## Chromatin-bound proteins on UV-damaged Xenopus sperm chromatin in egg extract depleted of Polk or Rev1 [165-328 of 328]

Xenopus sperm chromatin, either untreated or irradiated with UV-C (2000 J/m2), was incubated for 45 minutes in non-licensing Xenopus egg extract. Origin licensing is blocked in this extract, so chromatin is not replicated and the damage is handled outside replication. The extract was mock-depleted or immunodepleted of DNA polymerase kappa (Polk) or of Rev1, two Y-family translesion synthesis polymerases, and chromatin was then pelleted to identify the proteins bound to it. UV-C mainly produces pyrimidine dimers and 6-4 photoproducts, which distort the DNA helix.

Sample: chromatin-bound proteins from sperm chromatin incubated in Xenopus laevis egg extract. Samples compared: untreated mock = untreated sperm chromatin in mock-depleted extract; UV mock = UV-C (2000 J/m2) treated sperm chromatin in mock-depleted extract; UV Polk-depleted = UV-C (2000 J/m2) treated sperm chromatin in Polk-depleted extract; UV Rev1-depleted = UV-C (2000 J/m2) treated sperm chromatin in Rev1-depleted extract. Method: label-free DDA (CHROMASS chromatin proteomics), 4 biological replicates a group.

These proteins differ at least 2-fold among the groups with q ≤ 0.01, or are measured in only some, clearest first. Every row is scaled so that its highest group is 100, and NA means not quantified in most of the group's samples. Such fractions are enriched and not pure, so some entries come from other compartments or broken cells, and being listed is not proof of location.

Cyclin-dependent kinase 9-B (cdk9-b): untreated mock = 100, UV mock = 76, UV Polk-depleted = 26, UV Rev1-depleted = 45; recQ-mediated genome instability protein 2 (rmi2.L): untreated mock = 69, UV mock = 100, UV Polk-depleted = 34, UV Rev1-depleted = 90; RecQ-like DNA helicase BLM (blm): untreated mock = 39, UV mock = 100, UV Polk-depleted = 24, UV Rev1-depleted = 31; DNA repair protein RAD51 homolog 3 isoform X1 (rad51c.L): untreated mock = 27, UV mock = 100, UV Polk-depleted = 62, UV Rev1-depleted = 72; Cyclin-dependent kinase 9-A (cdk9-a): untreated mock = 100, UV mock = 74, UV Polk-depleted = 34, UV Rev1-depleted = 48; bromodomain and WD repeat-containing protein 3 isoform X2 (brwd3.L): untreated mock = 41, UV mock = 98, UV Polk-depleted = 65, UV Rev1-depleted = 100; Actin, cytoplasmic 2 (actg1): untreated mock = 88, UV mock = 69, UV Polk-depleted = 100, UV Rev1-depleted = 27; General transcription factor IIH subunit 4 (gtf2h4): untreated mock = 36, UV mock = 87, UV Polk-depleted = 95, UV Rev1-depleted = 100; Small nuclear ribonucleoprotein F (snrpf): untreated mock = 97, UV mock = 100, UV Polk-depleted = 31, UV Rev1-depleted = 99; DNA polymerase (pold1.L): untreated mock = 20, UV mock = 65, UV Polk-depleted = 100, UV Rev1-depleted = 78; Rpl3-prov protein (rpl3): untreated mock = 80, UV mock = 100, UV Polk-depleted = 17, UV Rev1-depleted = 75; probable crossover junction endonuclease EME2 (eme2.L): untreated mock = 34, UV mock = 70, UV Polk-depleted = 100, UV Rev1-depleted = 90; BRISC and BRCA1-A complex member 2 (babam2): untreated mock = NA, UV mock = 26, UV Polk-depleted = 100, UV Rev1-depleted = 48; ATP-dependent DNA helicase (recql): untreated mock = 27, UV mock = 93, UV Polk-depleted = 100, UV Rev1-depleted = 98; MGC82048 protein (rad51d): untreated mock = 28, UV mock = 100, UV Polk-depleted = 76, UV Rev1-depleted = 81; tetratricopeptide repeat protein 14 isoform X1 (LOC100037091): untreated mock = 27, UV mock = 100, UV Polk-depleted = 69, UV Rev1-depleted = 88; ribonuclease H2 subunit C (rnaseh2c.L): untreated mock = 30, UV mock = 81, UV Polk-depleted = 100, UV Rev1-depleted = 91; DNA ligase (LOC398275): untreated mock = 41, UV mock = 93, UV Polk-depleted = 100, UV Rev1-depleted = 92.
RING-box protein 1 (rbx1.S): untreated mock = 33, UV mock = 100, UV Polk-depleted = 83, UV Rev1-depleted = 79; nesprin-1 isoform X3 (syne1.L): untreated mock = 31, UV mock = 76, UV Polk-depleted = 74, UV Rev1-depleted = 100; 60S acidic ribosomal protein P0 (rplp0): untreated mock = 100, UV mock = 99, UV Polk-depleted = 35, UV Rev1-depleted = 82; Protein FAM76B (fam76b): untreated mock = 41, UV mock = 82, UV Polk-depleted = 79, UV Rev1-depleted = 100; Small nuclear ribonucleoprotein-associated protein (snrpn): untreated mock = 100, UV mock = 93, UV Polk-depleted = 42, UV Rev1-depleted = 95; Nucleophosmin (npm1): untreated mock = 100, UV mock = 90, UV Polk-depleted = 43, UV Rev1-depleted = 76; X-ray repair complementing defective repair in Chinese hamster cells 1 L homeolog (xrcc1): untreated mock = 30, UV mock = 92, UV Polk-depleted = 92, UV Rev1-depleted = 100; zinc finger protein 658 isoform X5 (znf250.S): untreated mock = 36, UV mock = 56, UV Polk-depleted = 90, UV Rev1-depleted = 100; RecQ-mediated genome instability protein 1 (rmi1): untreated mock = 74, UV mock = 96, UV Polk-depleted = 34, UV Rev1-depleted = 100; Meiotic nuclear division protein 1 homolog (mnd1): untreated mock = 36, UV mock = 66, UV Polk-depleted = 100, UV Rev1-depleted = 76; Mediator of RNA polymerase II transcription subunit 25 (med25.L): untreated mock = 100, UV mock = 82, UV Polk-depleted = 33, UV Rev1-depleted = 64; non-structural maintenance of chromosomes element 3 homolog isoform X2 (LOC108699990): untreated mock = 31, UV mock = 45, UV Polk-depleted = 100, UV Rev1-depleted = 35; Mediator of RNA polymerase II transcription subunit 6 (med6.L): untreated mock = 100, UV mock = 79, UV Polk-depleted = 37, UV Rev1-depleted = 63; Coilin (coil): untreated mock = 90, UV mock = 88, UV Polk-depleted = 42, UV Rev1-depleted = 100; PAX-interacting protein 1-like isoform X1 (paxip1.S): untreated mock = NA, UV mock = 28, UV Polk-depleted = 100, UV Rev1-depleted = 44; non-structural maintenance of chromosomes element 3 homolog (LOC108718079): untreated mock = 42, UV mock = 67, UV Polk-depleted = 100, UV Rev1-depleted = 48; Serrate RNA effector molecule homolog B (srrt-b/srrt-a): untreated mock = 100, UV mock = 54, UV Polk-depleted = 19, UV Rev1-depleted = 80; Small nuclear ribonucleoprotein E (snrpe): untreated mock = 87, UV mock = 100, UV Polk-depleted = 36, UV Rev1-depleted = 94.
General transcription and DNA repair factor IIH subunit TFB5 (gtf2h5.L): untreated mock = 39, UV mock = 90, UV Polk-depleted = 100, UV Rev1-depleted = 96; 40S ribosomal protein SA (LOC100037080): untreated mock = 80, UV mock = 100, UV Polk-depleted = 43, UV Rev1-depleted = 78; Mediator of RNA polymerase II transcription subunit 22 (med22): untreated mock = 100, UV mock = 74, UV Polk-depleted = 30, UV Rev1-depleted = 53; Small nuclear ribonucleoprotein G (snrpg): untreated mock = 92, UV mock = 97, UV Polk-depleted = 35, UV Rev1-depleted = 100; Keratin, type I cytoskeletal 18-B (krt18-b): untreated mock = 62, UV mock = 44, UV Polk-depleted = 100, UV Rev1-depleted = 22; HTH CENPB-type domain-containing protein (jrk.L): untreated mock = 35, UV mock = 79, UV Polk-depleted = 93, UV Rev1-depleted = 100; scm-like with four MBT domains protein 1 (sfmbt1.S): untreated mock = 35, UV mock = 65, UV Polk-depleted = 100, UV Rev1-depleted = 74; BRCA1-A complex subunit Abraxas 1 (abraxas1): untreated mock = NA, UV mock = 33, UV Polk-depleted = 100, UV Rev1-depleted = 42; General transcription and DNA repair factor IIH helicase subunit XPD (ercc2.L): untreated mock = 42, UV mock = 99, UV Polk-depleted = 93, UV Rev1-depleted = 100; Voltage-dependent anion-selective channel protein 3 (vdac3): untreated mock = 31, UV mock = 53, UV Polk-depleted = 98, UV Rev1-depleted = 100; Mediator of RNA polymerase II transcription subunit 8-B (med8-b/med8-a): untreated mock = 100, UV mock = 90, UV Polk-depleted = 39, UV Rev1-depleted = 68; Nucleoporin NUP53 (nup35): untreated mock = 27, UV mock = 50, UV Polk-depleted = 100, UV Rev1-depleted = 60; Polyubiquitin (ubb): untreated mock = 39, UV mock = 77, UV Polk-depleted = 100, UV Rev1-depleted = 89; DNA repair protein XRCC1 (xrcc1.S): untreated mock = 36, UV mock = 88, UV Polk-depleted = 100, UV Rev1-depleted = 75; Bromodomain-containing protein 4A (brd4-a): untreated mock = 100, UV mock = 71, UV Polk-depleted = 42, UV Rev1-depleted = 71; MGC84435 protein (cbx1): untreated mock = 46, UV mock = 100, UV Polk-depleted = 56, UV Rev1-depleted = 30; BARD1 protein (BARD1): untreated mock = 26, UV mock = 84, UV Polk-depleted = 66, UV Rev1-depleted = 100; Regulator of telomere elongation helicase 1 (rtel1.L): untreated mock = 43, UV mock = 100, UV Polk-depleted = 63, UV Rev1-depleted = 76.
MGC83069 protein (krt19): untreated mock = 63, UV mock = 45, UV Polk-depleted = 100, UV Rev1-depleted = 27; Gtf2h1-prov protein (gtf2h1): untreated mock = 37, UV mock = 79, UV Polk-depleted = 100, UV Rev1-depleted = 95; 60S ribosomal protein L23a (rpl23a): untreated mock = 100, UV mock = 80, UV Polk-depleted = 23, UV Rev1-depleted = 34; Structure-specific endonuclease subunit slx1 (slx1a): untreated mock = 40, UV mock = 79, UV Polk-depleted = 73, UV Rev1-depleted = 100; Ribonuclease H2 subunit B (rnaseh2b): untreated mock = 34, UV mock = 89, UV Polk-depleted = 94, UV Rev1-depleted = 100; Serine/threonine-protein phosphatase (LOC108704179): untreated mock = 48, UV mock = 63, UV Polk-depleted = 100, UV Rev1-depleted = 91; Serine/threonine-protein phosphatase PP1-beta catalytic subunit (ppp1cb): untreated mock = 49, UV mock = 59, UV Polk-depleted = 100, UV Rev1-depleted = 80; bromodomain-containing protein 4B isoform X2 (brd4.L): untreated mock = 100, UV mock = 76, UV Polk-depleted = 44, UV Rev1-depleted = 69; Structural maintenance of chromosomes protein 5 (smc5): untreated mock = 44, UV mock = 63, UV Polk-depleted = 100, UV Rev1-depleted = 25; crossover junction endonuclease MUS81 isoform X1 (MUS81): untreated mock = 46, UV mock = 77, UV Polk-depleted = 100, UV Rev1-depleted = 83; Ercc4-prov protein (ercc4): untreated mock = 41, UV mock = 90, UV Polk-depleted = 86, UV Rev1-depleted = 100; Tonsoku-like protein (LOC108719487): untreated mock = NA, UV mock = 35, UV Polk-depleted = 100, UV Rev1-depleted = 38; Uncharacterized protein LOC100158385 isoform X1 (LOC100158385): untreated mock = NA, UV mock = 25, UV Polk-depleted = 100, UV Rev1-depleted = 39; NEDD8 (LOC446966): untreated mock = 44, UV mock = 96, UV Polk-depleted = 89, UV Rev1-depleted = 100; general transcription factor IIH subunit 1 L homeolog isoform X1 (gtf2h1.L): untreated mock = 34, UV mock = 93, UV Polk-depleted = 100, UV Rev1-depleted = 88; Nucleoporin NUP53 (MGC80197): untreated mock = 33, UV mock = 40, UV Polk-depleted = 100, UV Rev1-depleted = 57; Non-selective voltage-gated ion channel VDAC2 (vdac2): untreated mock = 33, UV mock = 47, UV Polk-depleted = 100, UV Rev1-depleted = 100; Large ribosomal subunit protein uL4A (rpl4-a/rpl4-b): untreated mock = 93, UV mock = 100, UV Polk-depleted = 28, UV Rev1-depleted = 61.
Abasic site processing protein HMCES (hmces): untreated mock = NA, UV mock = 32, UV Polk-depleted = 100, UV Rev1-depleted = 52; transformation/transcription domain-associated protein (trrap.L): untreated mock = 100, UV mock = 65, UV Polk-depleted = 52, UV Rev1-depleted = 43; Mediator of RNA polymerase II transcription subunit 18 (med18): untreated mock = 100, UV mock = 75, UV Polk-depleted = 33, UV Rev1-depleted = 60; Vacuolar protein sorting-associated protein 72 homolog (vps72): untreated mock = 100, UV mock = 50, UV Polk-depleted = 49, UV Rev1-depleted = 41; DNA endonuclease RBBP8 (rbbp8): untreated mock = 69, UV mock = 93, UV Polk-depleted = 43, UV Rev1-depleted = 100; MAU2 chromatid cohesion factor homolog (mau2): untreated mock = 39, UV mock = 63, UV Polk-depleted = 100, UV Rev1-depleted = 75; Mediator of RNA polymerase II transcription subunit 27-A (med27-a/med27-b): untreated mock = 100, UV mock = 73, UV Polk-depleted = 28, UV Rev1-depleted = 58; keratin, type II cytoskeletal 8-like (krt8.1.L): untreated mock = 62, UV mock = 50, UV Polk-depleted = 100, UV Rev1-depleted = 28; DNA repair protein REV1 (rev1.L): untreated mock = NA, UV mock = 100, UV Polk-depleted = 36, UV Rev1-depleted = NA; Mediator of RNA polymerase II transcription subunit 26 (med26): untreated mock = 100, UV mock = 55, UV Polk-depleted = NA, UV Rev1-depleted = 36; DNA excision repair protein ERCC-6-like (ercc6l.L): untreated mock = 49, UV mock = 48, UV Polk-depleted = 100, UV Rev1-depleted = 82; cyclin-T2 isoform X2 (ccnt2.L): untreated mock = 100, UV mock = 86, UV Polk-depleted = 40, UV Rev1-depleted = 66; general transcription factor IIH subunit 1 isoform X2 (LOC108715324): untreated mock = 40, UV mock = 80, UV Polk-depleted = 96, UV Rev1-depleted = 100; L3MBTL3, histone methyl-lysine binding protein S homeolog (l3mbtl3): untreated mock = 50, UV mock = 74, UV Polk-depleted = 100, UV Rev1-depleted = 91; zinc finger MYM-type containing 4 L homeolog (zmym4): untreated mock = 100, UV mock = 64, UV Polk-depleted = 48, UV Rev1-depleted = 52; Enhancer of rudimentary homolog (erh): untreated mock = 98, UV mock = 89, UV Polk-depleted = 100, UV Rev1-depleted = 42; Keratin, type I cytoskeletal 18-A (krt18-a): untreated mock = 58, UV mock = 51, UV Polk-depleted = 100, UV Rev1-depleted = 26; Cyclin-dependent kinase 2 (cdk2): untreated mock = 100, UV mock = 42, UV Polk-depleted = 34, UV Rev1-depleted = 41.
ATPase family, AAA domain containing 2B L homeolog isoform X3 (atad2b): untreated mock = 49, UV mock = 81, UV Polk-depleted = 65, UV Rev1-depleted = 100; Fidgetin-like protein 1 (fignl1): untreated mock = NA, UV mock = NA, UV Polk-depleted = 100, UV Rev1-depleted = 27; General transcription and DNA repair factor IIH helicase subunit XPB (LOC100036984): untreated mock = 46, UV mock = 100, UV Polk-depleted = 96, UV Rev1-depleted = 88; Brg1 (smarca4.S): untreated mock = 100, UV mock = 46, UV Polk-depleted = 39, UV Rev1-depleted = 29; Mediator of RNA polymerase II transcription subunit 9 (med9): untreated mock = 100, UV mock = 98, UV Polk-depleted = 40, UV Rev1-depleted = 65; Small ribosomal subunit protein uS2 (rpsa): untreated mock = 79, UV mock = 100, UV Polk-depleted = 49, UV Rev1-depleted = 82; Inhibitor of growth protein 3 (ing3): untreated mock = 100, UV mock = 60, UV Polk-depleted = 57, UV Rev1-depleted = 43; DNA annealing helicase and endonuclease ZRANB3 (zranb3.L): untreated mock = 30, UV mock = 46, UV Polk-depleted = 100, UV Rev1-depleted = 38; Enhancer of polycomb homolog (epc2.L): untreated mock = 100, UV mock = 48, UV Polk-depleted = 48, UV Rev1-depleted = 34; LOC398357 protein (xrcc6): untreated mock = 42, UV mock = 75, UV Polk-depleted = 100, UV Rev1-depleted = 85; LOC100036838 protein (brd3): untreated mock = 100, UV mock = 74, UV Polk-depleted = 49, UV Rev1-depleted = 77; Small nuclear ribonucleoprotein Sm D1 (snrpd1): untreated mock = 100, UV mock = 98, UV Polk-depleted = 58, UV Rev1-depleted = 33; DNA replication ATP-dependent helicase/nuclease DNA2 (dna2): untreated mock = 55, UV mock = 82, UV Polk-depleted = 44, UV Rev1-depleted = 100; S1 RNA-binding domain-containing protein 1 isoform X2 (LOC108716424): untreated mock = 100, UV mock = NA, UV Polk-depleted = 98, UV Rev1-depleted = 38; Small nuclear ribonucleoprotein Sm D3 (MGC52856): untreated mock = 94, UV mock = 100, UV Polk-depleted = 44, UV Rev1-depleted = 51; Actin, alpha skeletal muscle 2 (act2/act3/actc1): untreated mock = 79, UV mock = 77, UV Polk-depleted = 100, UV Rev1-depleted = 47; LOC446940 protein (LOC446940): untreated mock = 43, UV mock = 89, UV Polk-depleted = 63, UV Rev1-depleted = 100; plectin isoform X11 (plec.S): untreated mock = 69, UV mock = 50, UV Polk-depleted = 100, UV Rev1-depleted = 31.
LSD1 (kdm1a.S): untreated mock = 63, UV mock = 66, UV Polk-depleted = 100, UV Rev1-depleted = 49; Uncharacterized protein XB5835757.S isoform X1 (XB5835757.S): untreated mock = 46, UV mock = 86, UV Polk-depleted = 100, UV Rev1-depleted = 87; LOC398448 protein (tra2b): untreated mock = 73, UV mock = 76, UV Polk-depleted = 48, UV Rev1-depleted = 100; 60S acidic ribosomal protein P2 (rplp2): untreated mock = 100, UV mock = 90, UV Polk-depleted = 43, UV Rev1-depleted = 77; F-actin-capping protein subunit alpha-1 (capza1): untreated mock = 83, UV mock = 67, UV Polk-depleted = 100, UV Rev1-depleted = 36; E3 SUMO-protein ligase ZNF451 isoform X2 (znf451): untreated mock = 41, UV mock = 84, UV Polk-depleted = 100, UV Rev1-depleted = 95; Voltage-dependent anion-selective channel protein 1 (vdac1): untreated mock = NA, UV mock = 46, UV Polk-depleted = 100, UV Rev1-depleted = 89; DNA-directed RNA polymerase subunit beta (polr2b): untreated mock = 100, UV mock = 56, UV Polk-depleted = NA, UV Rev1-depleted = 38; DEK proto-oncogene L homeolog (dek.L): untreated mock = 58, UV mock = 47, UV Polk-depleted = 100, UV Rev1-depleted = 92; Replication factor C subunit 1 (rfc1.L): untreated mock = 42, UV mock = 100, UV Polk-depleted = 92, UV Rev1-depleted = 90; RNA polymerase II-associated factor 1 homolog (paf1): untreated mock = 94, UV mock = 100, UV Polk-depleted = 48, UV Rev1-depleted = 76; rootletin (LOC108717099): untreated mock = 47, UV mock = 83, UV Polk-depleted = 72, UV Rev1-depleted = 100; DNA repair and recombination protein RAD54-like (LOC108715578): untreated mock = 48, UV mock = 100, UV Polk-depleted = 83, UV Rev1-depleted = 67; sterile alpha motif domain-containing protein 13 (samd13.L): untreated mock = 46, UV mock = 82, UV Polk-depleted = 100, UV Rev1-depleted = 86; ATPase family AAA domain-containing protein 2B isoform X3 (atad2b.S): untreated mock = 49, UV mock = 76, UV Polk-depleted = 80, UV Rev1-depleted = 100; Integrator complex subunit 12 (ints12.L): untreated mock = 100, UV mock = 70, UV Polk-depleted = 68, UV Rev1-depleted = 46; Histone acetyltransferase (ep300.L): untreated mock = 100, UV mock = 70, UV Polk-depleted = 47, UV Rev1-depleted = 50; DNA helicase (LOC108700535): untreated mock = 45, UV mock = 100, UV Polk-depleted = 99, UV Rev1-depleted = 74.
GTP-binding nuclear protein Ran (ran): untreated mock = 100, UV mock = 45, UV Polk-depleted = 44, UV Rev1-depleted = 41; Ubin-pending-prov protein (ubqln4): untreated mock = 46, UV mock = 60, UV Polk-depleted = 100, UV Rev1-depleted = 82; Small ribosomal subunit protein eS12 (rps12): untreated mock = 77, UV mock = 100, UV Polk-depleted = 48, UV Rev1-depleted = 84; F-actin-capping protein subunit beta (capzb): untreated mock = 90, UV mock = 77, UV Polk-depleted = 100, UV Rev1-depleted = 43; DDB1 and CUL4 associated factor 17 L homeolog (dcaf17): untreated mock = 80, UV mock = 88, UV Polk-depleted = 100, UV Rev1-depleted = 45; General transcription factor IIH subunit 3 (gtf2h3.L): untreated mock = 49, UV mock = 91, UV Polk-depleted = 87, UV Rev1-depleted = 100; Non-specific serine/threonine protein kinase (atm): untreated mock = 100, UV mock = 55, UV Polk-depleted = 59, UV Rev1-depleted = 40; protein polybromo-1 (LOC495429): untreated mock = 100, UV mock = 48, UV Polk-depleted = 42, UV Rev1-depleted = 44; Ubiquitin-conjugating enzyme E2 D2 (ube2d2): untreated mock = 100, UV mock = 41, UV Polk-depleted = 58, UV Rev1-depleted = 41; Cyclin-T1 (ccnt1.S): untreated mock = 100, UV mock = 83, UV Polk-depleted = 47, UV Rev1-depleted = 73; ErbB3-binding protein 1 (pa2g4): untreated mock = 100, UV mock = 92, UV Polk-depleted = NA, UV Rev1-depleted = 40; NK-tumor recognition protein isoform X1 (nktr.S): untreated mock = 56, UV mock = 49, UV Polk-depleted = 100, UV Rev1-depleted = 90; Transcription factor Sox-3-B (sox3-b): untreated mock = 49, UV mock = 63, UV Polk-depleted = 100, UV Rev1-depleted = 92; Histone deacetylase complex subunit SAP18 (sap18): untreated mock = 46, UV mock = 96, UV Polk-depleted = 100, UV Rev1-depleted = 98; MRG/MORF4L-binding protein (mrgbp.L): untreated mock = 100, UV mock = 53, UV Polk-depleted = 61, UV Rev1-depleted = 50; DNA repair protein complementing XP-A cells homolog (xpa): untreated mock = NA, UV mock = 58, UV Polk-depleted = 100, UV Rev1-depleted = 65; Chromosome-associated kinesin KIF4 (kif4): untreated mock = 100, UV mock = 98, UV Polk-depleted = 46, UV Rev1-depleted = 58; MBT domain-containing protein 1 (mbtd1): untreated mock = 100, UV mock = 59, UV Polk-depleted = 54, UV Rev1-depleted = 46.
MGC68562 protein (rplp1): untreated mock = 98, UV mock = 95, UV Polk-depleted = 45, UV Rev1-depleted = 100; Thymocyte nuclear protein 1 (thyn1.L): untreated mock = 49, UV mock = 68, UV Polk-depleted = 90, UV Rev1-depleted = 100; Inhibitor of growth protein (ing3.S): untreated mock = 100, UV mock = 50, UV Polk-depleted = 58, UV Rev1-depleted = 45; Serine/threonine-protein phosphatase (ppp3ca): untreated mock = 100, UV mock = 58, UV Polk-depleted = 49, UV Rev1-depleted = 51; Aurora kinase A-B (aurka-b): untreated mock = 100, UV mock = 91, UV Polk-depleted = 49, UV Rev1-depleted = 75; Importin subunit alpha-5 (kpna1): untreated mock = 45, UV mock = 90, UV Polk-depleted = 58, UV Rev1-depleted = 100; Large ribosomal subunit protein uL1 (rpl10a): untreated mock = 100, UV mock = 72, UV Polk-depleted = 53, UV Rev1-depleted = 48; bromodomain-containing protein 3 isoform X2 (LOC108698857): untreated mock = 94, UV mock = 71, UV Polk-depleted = 50, UV Rev1-depleted = 100; E3 ubiquitin-protein ligase rfwd3.S (rfwd3.S): untreated mock = NA, UV mock = 64, UV Polk-depleted = 100, UV Rev1-depleted = 67; Denticleless protein homolog B (dtl-b): untreated mock = NA, UV mock = 74, UV Polk-depleted = 100, UV Rev1-depleted = 58; Symplekin (sympk): untreated mock = 71, UV mock = 68, UV Polk-depleted = NA, UV Rev1-depleted = 100; homologous recombination OB-fold protein isoform X2 (hrob.L): untreated mock = NA, UV mock = 77, UV Polk-depleted = 100, UV Rev1-depleted = 79; Cleavage and polyadenylation specificity factor subunit 2 (cpsf2): untreated mock = 93, UV mock = 78, UV Polk-depleted = NA, UV Rev1-depleted = 100; UV excision repair protein RAD23 (MGC115064): untreated mock = NA, UV mock = 79, UV Polk-depleted = 83, UV Rev1-depleted = 100; DNA helicase MCM9 (mcm9): untreated mock = NA, UV mock = 84, UV Polk-depleted = 100, UV Rev1-depleted = 97; DNA helicase MCM8 isoform X1 (mcm8.L): untreated mock = NA, UV mock = 85, UV Polk-depleted = 100, UV Rev1-depleted = 93; thyroid receptor-interacting protein 11 (trip11.L): untreated mock = NA, UV mock = 86, UV Polk-depleted = 97, UV Rev1-depleted = 100; MGC86380 protein (strap): untreated mock = 100, UV mock = 90, UV Polk-depleted = NA, UV Rev1-depleted = 97.
trypsin (LOC108695985): untreated mock = 100, UV mock = NA, UV Polk-depleted = NA, UV Rev1-depleted = NA; Cell division control protein (cdc6B): untreated mock = 100, UV mock = NA, UV Polk-depleted = NA, UV Rev1-depleted = NA.